# Acidic metabolites and bile acids in colonic mucosa of conventional, germ-free and colonized germ-free mice after acute restraint stress

Colonic mucosal scrapings from adult male C57BL/6 mice were profiled by negative-mode reverse-phase mass spectrometry. Mice were conventional, germ-free, or germ-free animals given a microbiota at weaning via used bedding from conventional mice, and each group was sampled without stress, immediately after 15 minutes of tube restraint, or 45 minutes later. Gut bacteria deconjugate taurine-linked bile acids, ferment dietary fibre and transform plant compounds, so many metabolites here report microbial activity.

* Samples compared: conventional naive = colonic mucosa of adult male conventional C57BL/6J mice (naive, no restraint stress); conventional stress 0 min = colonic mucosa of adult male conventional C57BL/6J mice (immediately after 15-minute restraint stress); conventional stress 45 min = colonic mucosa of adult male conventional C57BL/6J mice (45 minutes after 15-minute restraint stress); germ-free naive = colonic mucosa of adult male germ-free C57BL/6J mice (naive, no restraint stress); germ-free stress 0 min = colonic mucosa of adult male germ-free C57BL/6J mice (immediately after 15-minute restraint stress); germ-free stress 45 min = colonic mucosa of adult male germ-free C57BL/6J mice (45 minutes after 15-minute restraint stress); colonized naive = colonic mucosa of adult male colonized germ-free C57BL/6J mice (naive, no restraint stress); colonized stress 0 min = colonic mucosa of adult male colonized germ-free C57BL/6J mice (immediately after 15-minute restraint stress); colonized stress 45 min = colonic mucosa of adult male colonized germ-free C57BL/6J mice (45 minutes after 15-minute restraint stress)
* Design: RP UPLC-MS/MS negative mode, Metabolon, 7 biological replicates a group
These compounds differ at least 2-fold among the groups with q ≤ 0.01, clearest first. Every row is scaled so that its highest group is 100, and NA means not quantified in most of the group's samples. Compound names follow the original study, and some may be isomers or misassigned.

molecule	conventional naive	conventional stress 0 min	conventional stress 45 min	germ-free naive	germ-free stress 0 min	germ-free stress 45 min	colonized naive	colonized stress 0 min	colonized stress 45 min
1-Kestose	<1	<1	<1	100	98	80	<1	<1	<1
beta-Muricholic acid	40	42	100	1	<1	<1	38	45	55
Cholic acid	37	50	90	<1	<1	<1	45	99	100
Tauromuricholic acid	1	<1	3	86	50	100	3	4	4
Tauroursodeoxycholic acid	1	<1	2	83	44	100	5	6	3
Taurocholic acid	5	1	6	100	48	89	11	11	10
Hippuric acid	27	33	18	2	4	2	23	100	31
Genistein	8	8	6	100	74	71	3	4	7
3-Hydroxyhexanoic acid	85	62	85	11	10	15	67	65	100
FA 15:0	65	27	50	14	10	11	48	100	61
Adenylosuccinic acid	63	98	100	3	4	10	54	67	60
Daidzein	9	8	13	100	80	70	6	8	9
Phenol sulfate	58	51	61	8	7	8	35	95	100
1-Carboxyethylisoleucine	26	17	27	100	99	95	11	18	26
Histidine	32	24	32	99	86	100	21	24	26
1-Carboxyethylvaline	26	18	27	100	82	96	13	23	27
1-Carboxyethylleucine	26	17	23	93	100	91	12	20	24
1-Carboxyethylphenylalanine	30	20	25	100	87	91	13	22	25
UMP	66	100	85	9	6	10	50	72	70
Ethyl glucuronide	18	8	38	94	100	71	21	26	48
1-Carboxyethyltyrosine	35	24	31	100	81	100	18	29	30
N-Acetyltaurine	100	76	88	22	26	25	48	63	67
Sulfate (tentative)	5	4	6	36	98	100	4	10	6
Valine	36	26	38	100	89	71	23	29	35
Phenylacetylglycine	26	21	26	7	17	7	22	100	32
N6-Carbamoylthreonyladenosine	29	30	36	100	94	73	23	35	30
2'-Deoxyinosine	20	24	37	75	100	61	19	28	33
3'-AMP	68	25	28	6	17	15	100	71	93
Linoleoyl ethanolamide	20	17	41	100	70	65	8	18	19
Hexanoylglycine	9	26	34	20	80	48	13	100	35
2-Methylcitric acid or Homocitric acid	82	94	100	29	38	28	52	92	77
Taurocyamine	96	78	100	31	22	30	72	60	88
Pyridoxal 5'-phosphate	89	97	100	18	37	42	76	79	89
UDP-glucuronic acid	44	72	49	17	11	46	100	72	75
25-Hydroxycholesterol sulfate	35	24	100	13	13	19	17	64	21
Ethyl alpha-glucopyranoside	34	15	45	70	100	61	64	50	81
N-Arachidonoyltaurine	39	25	53	51	51	100	14	24	21
Threonylphenylalanine	39	10	31	53	100	61	24	23	23
beta-Citrylglutamic acid	55	100	91	46	37	34	24	40	24
2-Hydroxysebacic acid	32	25	39	100	62	49	16	25	34
MG 15:0	60	31	65	33	26	31	55	100	67
FA 16:1;DC (tentative)	55	77	100	70	61	58	24	51	63
Pentadecanoic acid	77	55	69	47	35	46	75	100	75
Uridine	81	85	100	38	27	43	45	52	64
2-Hydroxybehenic acid	42	29	87	31	40	24	42	100	60
3-Hydroxydecanoic acid	31	23	39	51	42	100	39	58	50
3-Phosphoglyceric acid	66	100	87	22	28	26	67	63	59
Aconitic acid	42	30	38	61	79	100	29	47	33
Uric acid	44	34	42	69	100	81	36	45	47
MG 17:0	100	42	63	23	25	23	52	87	57
2-Hydroxynervonic acid (tentative)	48	32	95	37	34	24	41	100	60
N-Acetylleucine	100	72	62	29	27	30	29	50	56
4-Hydroxyphenylacetic acid sulfate	29	16	86	25	21	17	15	100	55
Tyrosylglycine	41	31	40	71	100	71	43	42	37
FA 14:2 (tentative)	61	30	49	100	74	95	44	82	63
FA 14:1	75	16	49	48	41	49	48	100	69
MG 17:1 (tentative)	100	26	80	36	30	37	47	70	52
S-Adenosylhomocysteine	39	34	46	89	100	92	34	22	43
LPI 20:4 (tentative)	100	60	85	75	29	65	52	67	47
Octadecenedioic acid	57	66	100	69	58	65	32	51	66
Kynurenic acid	100	62	74	44	49	39	44	93	80
2-Hydroxypalmitic acid	52	54	76	48	40	38	56	100	63
CoA-glutathione (tentative)	70	100	79	29	27	51	63	54	75
FA 6:0	100	46	62	41	29	29	47	36	61
MG 20:3	100	41	74	41	37	48	66	96	84
N-Stearoyltaurine	60	47	100	48	26	50	30	73	54
2-Hydroxyarachidic acid (tentative)	66	62	84	36	39	28	61	100	68
Tartronic acid	95	100	94	65	36	61	81	74	100
Palmitoleic acid	100	29	66	68	66	75	63	72	72
FA 18:3	83	38	76	100	82	91	62	71	70
Phosphopantetheine	18	23	28	55	81	100	52	22	26
Thymine	46	39	62	100	91	70	41	47	56
FA 16:2	100	27	74	55	63	87	45	70	58
Palmitoyl ethanolamide	63	47	65	100	79	89	29	61	35
FA 17:0	74	47	62	48	35	41	58	100	59
N-Acetylpyrraline	49	53	39	79	100	70	38	86	65
Carnosine	54	37	53	98	92	100	48	72	75
Prostaglandin E2	23	100	48	53	48	79	23	34	41
N6-Succinyladenosine	58	66	88	81	100	60	28	36	78
FA 22:2	54	35	55	43	34	45	77	100	74
Glycerol	76	53	82	86	100	96	42	71	64
Pyroglutamic acid	80	66	100	98	85	78	40	71	66
N-Acetylvaline	100	86	91	54	46	49	41	73	67
Guanosine	42	39	49	53	63	100	40	40	52
Prostaglandin F2alpha	46	49	48	61	100	55	34	35	46
LPG 18:2 (tentative)	100	30	82	55	54	63	38	62	58
13-HODE or 9-HODE	57	40	77	91	89	98	48	100	74
FA 12:0	100	25	72	54	38	47	45	82	71
O-Sulfotyrosine	76	83	94	61	56	55	40	100	61
3-(4-Hydroxyphenyl)lactic acid	33	46	56	80	92	55	24	100	34
5-Methyluridine	78	80	100	71	66	70	39	63	65
N-Acetylthreonine	67	60	66	100	83	75	48	50	54
Azelaic acid	59	60	68	100	79	67	39	47	41
Isovalerylglycine	46	53	54	43	100	57	43	98	56
Stearidonic acid	79	44	55	92	87	100	80	87	93
LPI 18:1	100	51	77	52	35	52	59	85	61
Citric acid	53	43	53	77	100	91	39	63	50
2,6-Dihydroxybenzoic acid	100	54	47	49	52	33	48	51	53
12,13-DiHOME	74	63	66	100	73	71	38	51	52
FA 20:2	65	36	73	51	42	51	74	100	77
Thymidine	61	81	100	46	33	31	34	45	49
Inosine	50	46	57	64	100	89	45	44	58
MG 22:6	93	38	82	63	55	63	80	100	80
FA 19:1	75	38	76	48	39	49	62	100	67
2-Hydroxystearic acid	50	49	67	47	42	35	47	100	49
MG 18:3	100	33	91	46	47	42	47	94	54
5-Methyltetrahydrofolic acid	36	35	57	86	100	91	52	39	41
3-Hydroxyoctanoic acid	68	56	90	55	44	94	61	86	100
Nonadecanoic acid	58	39	60	48	40	44	56	100	56
LPI 18:2 (tentative)	100	60	80	71	42	65	49	81	50
FA 8:0	100	53	54	71	39	43	52	45	54
Ethyl beta-glucopyranoside	63	38	50	100	85	84	53	55	68
Pyrraline	100	80	81	66	44	76	69	47	92
4-Pyridoxic acid	80	61	100	58	52	43	45	78	90
S-Methylglutathione	50	92	68	100	60	87	39	46	50
FA 12:1;DC (tentative)	77	77	100	63	65	49	44	48	42
FA 19:0	91	52	87	47	51	49	52	100	62
Isobutyrylglycine	68	55	55	100	69	44	44	51	53

Germ-free mucosa retains taurine-conjugated bile acids (tauromuricholic, tauroursodeoxycholic and taurocholic acid) and intact dietary compounds such as 1-kestose, genistein and daidzein, while unconjugated cholic and beta-muricholic acid, hippurate and phenol sulfate are nearly not detected there. This is the expected result of lacking bacterial bile salt hydrolases and fermentation. Colonized germ-free mice largely resemble conventional mice for these compounds.